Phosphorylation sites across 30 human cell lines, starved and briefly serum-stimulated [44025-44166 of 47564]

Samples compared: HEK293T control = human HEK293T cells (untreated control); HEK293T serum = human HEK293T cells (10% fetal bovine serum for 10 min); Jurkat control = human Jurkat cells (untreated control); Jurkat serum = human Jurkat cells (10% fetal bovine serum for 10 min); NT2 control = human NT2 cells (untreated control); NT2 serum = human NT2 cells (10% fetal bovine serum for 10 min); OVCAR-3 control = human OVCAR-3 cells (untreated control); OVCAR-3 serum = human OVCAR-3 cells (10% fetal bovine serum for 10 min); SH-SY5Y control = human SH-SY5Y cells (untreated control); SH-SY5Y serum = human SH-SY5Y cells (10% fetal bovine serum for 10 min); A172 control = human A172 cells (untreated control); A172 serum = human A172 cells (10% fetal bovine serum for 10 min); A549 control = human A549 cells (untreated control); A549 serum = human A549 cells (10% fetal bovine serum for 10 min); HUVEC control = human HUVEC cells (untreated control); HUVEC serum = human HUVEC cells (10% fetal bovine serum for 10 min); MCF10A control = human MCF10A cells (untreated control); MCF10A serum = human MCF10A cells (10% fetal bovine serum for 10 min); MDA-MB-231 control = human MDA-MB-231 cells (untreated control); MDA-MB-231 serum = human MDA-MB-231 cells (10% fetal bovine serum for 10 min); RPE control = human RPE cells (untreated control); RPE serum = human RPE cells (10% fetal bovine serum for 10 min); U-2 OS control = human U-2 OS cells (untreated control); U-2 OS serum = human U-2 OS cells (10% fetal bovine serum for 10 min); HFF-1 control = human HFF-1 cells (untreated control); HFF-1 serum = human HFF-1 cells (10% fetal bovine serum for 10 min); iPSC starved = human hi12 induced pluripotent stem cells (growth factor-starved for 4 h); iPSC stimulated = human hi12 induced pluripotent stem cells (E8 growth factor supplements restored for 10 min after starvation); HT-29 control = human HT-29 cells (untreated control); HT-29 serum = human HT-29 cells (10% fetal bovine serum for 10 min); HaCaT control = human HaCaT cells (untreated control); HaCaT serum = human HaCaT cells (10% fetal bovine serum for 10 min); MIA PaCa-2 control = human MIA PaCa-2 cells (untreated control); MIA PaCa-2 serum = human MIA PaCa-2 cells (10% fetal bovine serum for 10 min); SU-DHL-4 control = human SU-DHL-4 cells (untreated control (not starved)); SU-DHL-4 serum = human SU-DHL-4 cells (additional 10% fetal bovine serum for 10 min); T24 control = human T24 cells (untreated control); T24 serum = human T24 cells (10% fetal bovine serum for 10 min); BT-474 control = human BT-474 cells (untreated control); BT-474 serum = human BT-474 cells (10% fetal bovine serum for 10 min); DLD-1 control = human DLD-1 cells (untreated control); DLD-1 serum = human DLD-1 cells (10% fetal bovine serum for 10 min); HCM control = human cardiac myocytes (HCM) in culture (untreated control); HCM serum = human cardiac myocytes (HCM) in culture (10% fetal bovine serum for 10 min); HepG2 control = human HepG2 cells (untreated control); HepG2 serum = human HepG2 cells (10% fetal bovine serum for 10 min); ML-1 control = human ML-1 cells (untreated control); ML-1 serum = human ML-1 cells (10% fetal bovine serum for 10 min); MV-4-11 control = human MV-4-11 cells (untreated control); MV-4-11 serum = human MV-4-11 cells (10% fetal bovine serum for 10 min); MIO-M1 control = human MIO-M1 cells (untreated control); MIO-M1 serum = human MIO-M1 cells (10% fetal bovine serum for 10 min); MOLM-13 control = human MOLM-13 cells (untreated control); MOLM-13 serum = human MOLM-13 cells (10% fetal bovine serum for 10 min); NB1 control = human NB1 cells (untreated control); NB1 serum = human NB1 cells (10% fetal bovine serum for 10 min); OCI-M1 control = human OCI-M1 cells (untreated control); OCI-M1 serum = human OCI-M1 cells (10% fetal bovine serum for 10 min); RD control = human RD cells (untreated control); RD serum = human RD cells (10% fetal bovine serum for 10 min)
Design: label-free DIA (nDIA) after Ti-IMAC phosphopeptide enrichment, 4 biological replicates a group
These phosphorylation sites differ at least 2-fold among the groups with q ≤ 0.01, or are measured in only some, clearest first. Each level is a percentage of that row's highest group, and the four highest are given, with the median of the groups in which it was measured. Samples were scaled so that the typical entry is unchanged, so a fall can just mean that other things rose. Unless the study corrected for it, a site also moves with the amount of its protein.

BCAS1 T153 [O75363] | BT-474 serum (100), BT-474 control (15)
ADPRS S228 [Q9NX46] | MOLM-13 serum (100), MOLM-13 control (89), OCI-M1 serum (24), OCI-M1 control (18)
CUL9 S1461 [Q8IWT3] | A172 control (100), A172 serum (66), BT-474 serum (58), BT-474 control (57), median of 10 (46)
MAP3K7 S597 [O43318] | HCM serum (100), NB1 serum (44), HCM control (31), MDA-MB-231 control (21), median of 6 (21)
MAP2 S1012 [P11137] | NB1 control (100), NB1 serum (89), SH-SY5Y control (31), SH-SY5Y serum (19)
APC S2000 [P25054] | SU-DHL-4 control (100), ML-1 control (48), ML-1 serum (21), SU-DHL-4 serum (10)
RRP8 T175 [O43159] | OVCAR-3 control (100), OVCAR-3 serum (9)
UBR4 S2380 [Q5T4S7] | iPSC stimulated (100), OCI-M1 serum (96), OCI-M1 control (72), ML-1 control (51), median of 6 (51)
CAVIN2 S35 [O95810] | HUVEC serum (100), A172 serum (63), A172 control (54), HUVEC control (26), median of 6 (26)
RELCH T85 [Q9P260] | HaCaT control (100), HaCaT serum (73), MDA-MB-231 control (16), MDA-MB-231 serum (10)
ARFGEF2 T244 [Q9Y6D5] | HaCaT control (100), MOLM-13 control (90), HaCaT serum (80), MOLM-13 serum (7)
MAP7 S293 [Q14244] | HT-29 control (100), HT-29 serum (76), iPSC stimulated (55), iPSC starved (45), median of 8 (34)
VEZT S579 [Q9HBM0] | U-2 OS control (100), U-2 OS serum (94), RPE control (72), RPE serum (10)
GOLGA3 S1469 [Q08378] | BT-474 control (100), BT-474 serum (10)
VAPB S159 [O95292] | NB1 control (100), MV-4-11 control (36), MV-4-11 serum (29), OCI-M1 control (23), median of 8 (17)
ORAI1 S34 [Q96D31] | MOLM-13 serum (100), MOLM-13 control (58), MDA-MB-231 serum (28), MDA-MB-231 control (18)
XAGE2 S16 [Q96GT9] | OVCAR-3 control (100), OVCAR-3 serum (72), U-2 OS serum (29), U-2 OS control (22)
BLTP2 S563 [Q14667] | MV-4-11 serum (100), MV-4-11 control (80), OCI-M1 control (64), OCI-M1 serum (59), median of 8 (55)
TRAK2 S430 [O60296] | OVCAR-3 control (100), Jurkat control (68), OVCAR-3 serum (52), Jurkat serum (26), median of 8 (19)
ANXA3 S149 [P12429] | MCF10A serum (100), MCF10A control (85), OVCAR-3 serum (15), OVCAR-3 control (15)
SPECC1 S923 [Q5M775] | A549 serum (100), HUVEC serum (73), A549 control (63), OVCAR-3 serum (52), median of 10 (26)
C2CD6 S444 [Q53TS8] | MDA-MB-231 serum (100), MDA-MB-231 control (10)
NUP205 S575 [Q92621] | MCF10A serum (100), MV-4-11 control (51), MV-4-11 serum (43), MCF10A control (42), median of 12 (34)
ROCK1 S742 [Q13464] | HepG2 serum (100), OCI-M1 serum (51), RD serum (37), HepG2 control (32), median of 6 (32)
PDE8A S53 [O60658] | ML-1 control (100), MIO-M1 serum (88), HCM serum (58), HCM control (44), median of 6 (44)
RB1CC1 S1031 [Q8TDY2] | HFF-1 control (100), HFF-1 serum (7)
JUP T669 [P14923] | HaCaT control (100), HaCaT serum (10)
LCK S150 [P06239] | Jurkat control (100), Jurkat serum (92), SU-DHL-4 control (22), SU-DHL-4 serum (19)
TRA2A Y208 [Q13595] | A549 control (100), NT2 serum (95), HT-29 control (93), RPE control (79), median of 58 (45)
HMGXB4 S166 [Q9UGU5] | iPSC stimulated (100), iPSC starved (67), SH-SY5Y serum (40), NB1 serum (34), median of 8 (32)
AHNAK S886 and/or S1263 and/or S1721 [Q09666] | HFF-1 serum (100), HFF-1 control (82), MIO-M1 serum (58), OVCAR-3 control (31), median of 8 (30)
CAV2 S47 [P51636] | MCF10A serum (100), HFF-1 serum (94), HFF-1 control (89), MCF10A control (84), median of 8 (72)
GEMIN5 T1270 [Q8TEQ6] | RPE control (100), T24 serum (44), HaCaT control (30), HaCaT serum (23), median of 8 (17)
HUNK S517 [P57058] | SH-SY5Y serum (100), OVCAR-3 control (84), NT2 control (61), OVCAR-3 serum (58), median of 6 (58)
AURKC S32 [Q9UQB9] | OCI-M1 control (100), OCI-M1 serum (88), NT2 control (32), NT2 serum (27)
HDAC9 Y637 [Q9UKV0] | MDA-MB-231 serum (100), U-2 OS control (27), U-2 OS serum (24), MDA-MB-231 control (6)
KIF23 Y694 [Q02241] | Jurkat control (100), HUVEC serum (84), Jurkat serum (64), HFF-1 control (13), median of 6 (13)
RPA1 S432 [P27694] | MOLM-13 serum (100), T24 serum (91), RD control (62), RD serum (58), median of 8 (44)
GFRA1 S183 [P56159] | RD control (100), RD serum (13)
NFATC3 S236 [Q12968] | MV-4-11 control (100), MV-4-11 serum (11)
PPIP5K2 S1152 [O43314] | Jurkat serum (100), NB1 serum (95), Jurkat control (80), OCI-M1 serum (57), median of 8 (44)
NKTR T343 [P30414] | SU-DHL-4 serum (100), Jurkat control (79), SU-DHL-4 control (76), NT2 control (70), median of 6 (70)
MAST1 T1370 [Q9Y2H9] | SH-SY5Y control (100), SH-SY5Y serum (58), NB1 control (24), NB1 serum (19)
FBXL19 S377 [Q6PCT2] | SU-DHL-4 control (100), MIA PaCa-2 serum (25), MIA PaCa-2 control (23), SU-DHL-4 serum (5)
RIF1 S2189 [Q5UIP0] | SU-DHL-4 control (100), SU-DHL-4 serum (78), U-2 OS serum (52), HaCaT control (38), median of 10 (22)
COL14A1 S1734 [Q05707] | MIO-M1 serum (100), HCM serum (73), ML-1 serum (66), RD serum (46), median of 8 (45)
L1TD1 S648 [Q5T7N2] | iPSC stimulated (100), iPSC starved (83), NT2 serum (53), NT2 control (29)
XPO1 S384 [O14980] | MDA-MB-231 serum (100), MDA-MB-231 control (6)
TNRC6A T1738 [Q8NDV7] | iPSC stimulated (100), HT-29 control (67), HT-29 serum (56), MCF10A control (53), median of 6 (53)
KIF4A S936 [O95239] | NB1 serum (100), NB1 control (88), SH-SY5Y control (64), SH-SY5Y serum (56), median of 12 (29)
LEO1 S279 [Q8WVC0] | Jurkat control (100), MIA PaCa-2 serum (35), Jurkat serum (10), MIA PaCa-2 control (6)
ZEB1 S583 [P37275] | HFF-1 control (100), HFF-1 serum (90), HUVEC control (80), NB1 serum (78), median of 40 (44)
CNDP2 S326 [Q96KP4] | iPSC starved (100), iPSC stimulated (8)
AGFG1 S67 [P52594] | MCF10A control (100), MCF10A serum (87), A549 serum (19), iPSC stimulated (17), median of 6 (17)
FRS2 T455 [Q8WU20] | HFF-1 control (100), NT2 control (33), MIO-M1 control (29), HFF-1 serum (15), median of 6 (15)
MDH2 Y287 [P40926] | SU-DHL-4 serum (100), SU-DHL-4 control (81), HepG2 serum (51), MV-4-11 control (26), median of 6 (26)
HEATR5B S1442 [Q9P2D3] | DLD-1 control (100), DLD-1 serum (8)
SLU7 S466 [O95391] | MOLM-13 control (100), MOLM-13 serum (90), OCI-M1 serum (73), OCI-M1 control (66), median of 6 (66)
TCP11L1 T62 [Q9NUJ3] | SH-SY5Y control (100), SH-SY5Y serum (46), HEK293T serum (24), HEK293T control (11)
ARHGAP23 Y612 [Q9P227] | MDA-MB-231 serum (100), MCF10A control (100), MCF10A serum (61), SH-SY5Y serum (61), median of 12 (30)
TTF2 S340 [Q9UNY4] | OVCAR-3 serum (100), SU-DHL-4 control (82), U-2 OS serum (77), SU-DHL-4 serum (62), median of 8 (60)
JUND S24 [P17535] | MDA-MB-231 control (100), MDA-MB-231 serum (7)
PRR14L S1641 [Q5THK1] | NB1 serum (100), RPE serum (31), RPE control (24), NB1 control (8)
TPD52 S156 [P55327] | MOLM-13 control (100), MOLM-13 serum (82), SU-DHL-4 serum (82), SU-DHL-4 control (6)
ARHGEF11 S547 [O15085] | MIO-M1 serum (100), RD control (41), MIO-M1 control (8), RD serum (6)
RABEP2 S25 [Q9H5N1] | HT-29 serum (100), MCF10A serum (73), T24 serum (54), HT-29 control (49), median of 6 (49)
FRMD8 S211 [Q9BZ67] | HCM serum (100), SU-DHL-4 control (81), HCM control (62), SU-DHL-4 serum (34), median of 6 (34)
RSL1D1 T375 [O76021] | Jurkat serum (100), OVCAR-3 serum (70), OCI-M1 control (67), OVCAR-3 control (61), median of 8 (41)
PELP1 S93 [Q8IZL8] | HepG2 control (100), HepG2 serum (64), HEK293T serum (17), HEK293T control (17)
FKBP4 S305 [Q02790] | MIA PaCa-2 serum (100), MCF10A serum (52), MCF10A control (22), MIA PaCa-2 control (7)
CAMSAP3 S468 [Q9P1Y5] | MCF10A serum (100), NB1 serum (16), NB1 control (15), MCF10A control (15), median of 6 (15)
BANK1 S12 [Q8NDB2] | SU-DHL-4 serum (100), OVCAR-3 control (66), SU-DHL-4 control (62), OVCAR-3 serum (59), median of 8 (44)
IRS2 S704 [Q9Y4H2] | OVCAR-3 serum (100), OVCAR-3 control (92), MDA-MB-231 serum (27), SH-SY5Y control (25), median of 10 (20)
CRNKL1 S503 [Q9BZJ0] | MIA PaCa-2 control (100), MOLM-13 serum (77), Jurkat control (70), SH-SY5Y control (70), median of 10 (64)
TNFRSF8 S496 [P28908] | OCI-M1 serum (100), OCI-M1 control (96), RD serum (77), RD control (76), median of 10 (63)
PCDH18 S891 [Q9HCL0] | iPSC stimulated (100), MIO-M1 control (42), SH-SY5Y serum (19), MIO-M1 serum (15), median of 6 (15)
TGFB1I1 T180 [O43294] | HEK293T serum (100), HEK293T control (9)
HSP90AB1 T616 [P08238] | iPSC starved (100), iPSC stimulated (37), RD control (32), RD serum (7)
MLLT10 S278 [P55197] | MCF10A serum (100), MCF10A control (44), SH-SY5Y control (12), SH-SY5Y serum (7)
NUP214 S433 [P35658] | T24 serum (100), RD control (95), MIA PaCa-2 serum (93), RD serum (93), median of 60 (45)
MDC1 T646 [Q14676] | OCI-M1 control (100), MOLM-13 serum (64), OCI-M1 serum (54), DLD-1 serum (32), median of 6 (32)
INTS9 S378 [Q9NV88] | SU-DHL-4 control (100), MOLM-13 control (61), MOLM-13 serum (9), SU-DHL-4 serum (8)
PSMD12 Y137 [O00232] | SU-DHL-4 serum (100), A549 control (98), SU-DHL-4 control (96), A549 serum (54), median of 8 (35)
PDHX S154 [O00330] | HepG2 serum (100), HepG2 control (10)
ZNF142 S1339 [P52746] | RD control (100), RD serum (8)
TSC2 S1427 [P49815] | MIO-M1 control (100), MIO-M1 serum (94), HEK293T control (85), HEK293T serum (13)
BCL7A S156 [Q4VC05] | Jurkat serum (100), Jurkat control (32), RD control (16), RD serum (6)
ZNHIT6 S17 [Q9NWK9] | HUVEC control (100), HUVEC serum (10)
NPAT T541 [Q14207] | Jurkat control (100), U-2 OS control (40), NT2 serum (34), U-2 OS serum (31), median of 8 (14)
SLC35C2 S336 [Q9NQQ7] | ML-1 control (100), ML-1 serum (93), A549 control (88), MV-4-11 serum (77), median of 6 (77)
CMYA5 S2533 [Q8N3K9] | Jurkat control (100), T24 serum (90), Jurkat serum (31), T24 control (10)
FLYWCH2 S67 [Q96CP2] | ML-1 serum (100), ML-1 control (10)
CHD8 T2037 [Q9HCK8] | ML-1 serum (100), ML-1 control (55), iPSC starved (25), BT-474 control (24), median of 8 (24)
RIMS1 S731 [Q86UR5] | T24 control (100), OVCAR-3 serum (95), OVCAR-3 control (87), T24 serum (64), median of 10 (48)
AKAP17A S511 [Q02040] | HUVEC serum (100), HUVEC control (67), T24 control (65), SH-SY5Y control (60), median of 14 (43)
SREBF2 S80 [Q12772] | Jurkat control (100), Jurkat serum (10)
CGNL1 S422 [Q0VF96] | iPSC starved (100), iPSC stimulated (14)
EIF3L S77 [Q9Y262] | MV-4-11 control (100), MV-4-11 serum (86), MIO-M1 control (73), HaCaT serum (40), median of 10 (23)
IKZF1 S409 [Q13422] | SU-DHL-4 serum (100), SU-DHL-4 control (77), Jurkat serum (27), Jurkat control (17)
BAZ1A S550 [Q9NRL2] | Jurkat serum (100), MOLM-13 serum (52), U-2 OS control (44), Jurkat control (40), median of 8 (38)
ATIC T37 [P31939] | MOLM-13 control (100), MOLM-13 serum (94), SU-DHL-4 control (58), SU-DHL-4 serum (49), median of 6 (49)
CPT1A S299 [P50416] | Jurkat serum (100), Jurkat control (10)
RPS3 T195 [P23396] | MOLM-13 serum (100), MOLM-13 control (80), MV-4-11 control (23), MV-4-11 serum (22), median of 6 (22)
AHNAK S2647 [Q09666] | HFF-1 serum (100), HFF-1 control (82), MIO-M1 serum (59), OVCAR-3 control (33), median of 8 (30)
FUBP3 T128 [Q96I24] | OVCAR-3 serum (100), A549 serum (49), NB1 serum (10), A549 control (10), median of 6 (10)
PHF1 S515 [O43189] | MIO-M1 control (100), OCI-M1 serum (98), OCI-M1 control (95), MOLM-13 control (28), median of 10 (21)
AHNAK S1519 [Q09666] | HFF-1 serum (100), HFF-1 control (82), MIO-M1 serum (58), OVCAR-3 control (32), median of 8 (30)
MISP Y95 [Q8IVT2] | A549 control (100), A549 serum (46), DLD-1 serum (26), DLD-1 control (10)
PABIR1 S167 [Q96E09] | SU-DHL-4 serum (100), SU-DHL-4 control (9)
BMPR1A S205 [P36894] | iPSC stimulated (100), NB1 control (79), iPSC starved (51), NT2 serum (37), median of 6 (37)
HJURP S549 [Q8NCD3] | Jurkat control (100), MDA-MB-231 control (76), U-2 OS serum (71), T24 serum (68), median of 20 (41)
KRT18 S323 [P05783] | HT-29 control (100), HT-29 serum (98), A549 control (83), A549 serum (75), median of 16 (40)
AKAP9 S2445 [Q99996] | MCF10A serum (100), OCI-M1 control (94), OVCAR-3 serum (86), SU-DHL-4 serum (62), median of 10 (45)
RUBCN S479 [Q92622] | Jurkat serum (100), Jurkat control (88), SU-DHL-4 serum (55), SU-DHL-4 control (9)
TUBGCP3 Y114 [Q96CW5] | DLD-1 control (100), DLD-1 serum (82), OCI-M1 serum (19), OCI-M1 control (16)
RC3H2 Y742 [Q9HBD1] | ML-1 serum (100), RD serum (82), ML-1 control (12), RD control (8)
PHIP T1798 [Q8WWQ0] | BT-474 serum (100), BT-474 control (7)
SLC8A1 T373 [P32418] | MIO-M1 serum (100), HFF-1 serum (69), HCM control (24), HCM serum (24), median of 6 (24)
CDAN1 T269 [Q8IWY9] | OVCAR-3 serum (100), MCF10A control (75), MCF10A serum (15), OVCAR-3 control (6)
KRT14 S432 [P02533] | HaCaT serum (100), HaCaT control (72), MCF10A serum (29), MCF10A control (20)
CENPF S3043 [P49454] | SH-SY5Y control (100), U-2 OS serum (46), NT2 control (31), SH-SY5Y serum (22), median of 6 (22)
HNRNPF Y210 [P52597] | MIO-M1 serum (100), RD control (70), RD serum (51), MIO-M1 control (40), median of 10 (34)
DHX32 S718 [Q7L7V1] | ML-1 serum (100), ML-1 control (96), MOLM-13 serum (70), MOLM-13 control (11)
XRCC5 S175 [P13010] | Jurkat control (100), MIA PaCa-2 control (29), MIA PaCa-2 serum (25), Jurkat serum (8)
FERMT2 T416 [Q96AC1] | HCM control (100), iPSC starved (87), SH-SY5Y control (78), iPSC stimulated (71), median of 12 (54)
RAD23B Y224 [P54727] | NB1 control (100), NB1 serum (71), MOLM-13 control (36), MV-4-11 serum (27), median of 6 (27)
NR4A3 S393 [Q92570] | A549 serum (100), A549 control (10)
EIPR1 Y280 [Q53HC9] | Jurkat control (100), Jurkat serum (75), HepG2 serum (37), MOLM-13 serum (23), median of 6 (23)
AGAP2 T635 [Q99490] | SH-SY5Y control (100), OCI-M1 serum (95), OCI-M1 control (91), SH-SY5Y serum (85), median of 12 (41)
PIK3C2B S308 [O00750] | HaCaT serum (100), MDA-MB-231 serum (21), HaCaT control (14), MDA-MB-231 control (13)
AHNAK S4789 [Q09666] | HFF-1 serum (100), HFF-1 control (82), MIO-M1 serum (61), OVCAR-3 control (34), median of 8 (31)
CNKSR1 S307 [Q969H4] | HaCaT serum (100), MCF10A control (92), MCF10A serum (73), OVCAR-3 control (66), median of 14 (30)
BAZ1A Y1079 [Q9NRL2] | HEK293T control (100), HEK293T serum (98), DLD-1 control (80), MDA-MB-231 serum (75), median of 10 (49)
TBC1D16 S126 [Q8TBP0] | NB1 control (100), HCM control (68), HCM serum (17), A172 control (16), median of 6 (16)
AR S516 [P10275] | HFF-1 serum (100), HFF-1 control (11)
SH3BP2 S304 [P78314] | OVCAR-3 control (100), OVCAR-3 serum (11)
DIS3 S609 [Q9Y2L1] | SU-DHL-4 control (100), SU-DHL-4 serum (55), MOLM-13 control (30), MOLM-13 serum (8)
MYO18A S89 [Q92614] | A172 serum (100), MIA PaCa-2 serum (72), MIA PaCa-2 control (57), A172 control (35), median of 6 (35)
MSX1 S152 [P28360] | HepG2 control (100), HepG2 serum (98), HEK293T control (88), HEK293T serum (84), median of 6 (84)
LRWD1 S25 [Q9UFC0] | MOLM-13 control (100), MOLM-13 serum (83), SU-DHL-4 control (29), HepG2 serum (26), median of 8 (25)
SPECC1L T190 [Q69YQ0] | HFF-1 serum (100), HFF-1 control (15)
MPHOSPH8 S126 [Q99549] | SU-DHL-4 serum (100), MOLM-13 serum (93), MOLM-13 control (48), SU-DHL-4 control (14)